Title: Rat liver microsomal proteome after ten days of amphetamine, cocaine or morphine

Male Wistar rats received daily intraperitoneal injections of amphetamine, cocaine, morphine or saline for ten days, and the microsomal fraction of their livers was isolated by differential ultracentrifugation. The microsomal pellet is made mostly of endoplasmic reticulum membranes, where cytochrome P450 enzymes that metabolise many drugs reside. Amphetamine and cocaine are stimulants that raise synaptic monoamines, and morphine is an opioid receptor agonist; all three are partly metabolised in the liver.

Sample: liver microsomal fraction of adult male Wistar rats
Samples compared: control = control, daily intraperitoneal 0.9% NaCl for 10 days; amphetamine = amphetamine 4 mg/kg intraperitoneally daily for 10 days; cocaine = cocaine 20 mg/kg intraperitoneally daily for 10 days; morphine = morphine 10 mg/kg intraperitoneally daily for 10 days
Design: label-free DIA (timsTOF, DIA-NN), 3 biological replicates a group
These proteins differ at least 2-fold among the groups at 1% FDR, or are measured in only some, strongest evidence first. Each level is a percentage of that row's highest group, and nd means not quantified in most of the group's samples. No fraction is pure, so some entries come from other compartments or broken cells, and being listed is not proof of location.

gene,name,control,amphetamine,cocaine,morphine
Tpp2,Tripeptidyl-peptidase 2,18,53,27,100
Adh6,Alcohol dehydrogenase 6,16,45,33,100
Cct2,T-complex protein 1 subunit beta,32,90,32,100
Cct7,T-complex protein 1 subunit eta,34,92,36,100
Cct5,T-complex protein 1 subunit epsilon,34,90,40,100
Cct6a,Chaperonin containing TCP1 subunit 6A,37,87,44,100
Hspa1a/Hspa1b,Heat shock 70 kDa protein 1A,46,79,27,100
Cct4,T-complex protein 1 subunit delta,40,96,38,100
Sumf2,Inactive C-alpha-formylglycine-generating enzyme 2,52,32,100,78
Cct8,T-complex protein 1 subunit theta,34,100,38,87
Cct3,T-complex protein 1 subunit gamma,43,93,45,100
Tcp1,T-complex protein 1 subunit alpha,43,100,51,100
Ube4a,Ubiquitin conjugation factor E4 A,100,53,79,37
Arf4,ADP-ribosylation factor 4,48,100,63,98
Setd3,Actin-histidine N-methyltransferase,45,86,100,98

Most subunits of the cytosolic chaperonin TRiC/CCT (Tcp1 and Cct2–Cct8) are roughly two- to three-fold higher after amphetamine and morphine than in saline or cocaine animals, along with the inducible Hsp70 (Hspa1a/Hspa1b). Alcohol dehydrogenase 6 and tripeptidyl-peptidase 2 peak clearly in the morphine group. TRiC, Hsp70 and tripeptidyl-peptidase 2 are cytosolic proteins, so their levels here reflect what sediments with or sticks to the microsomal pellet rather than membrane-bound protein.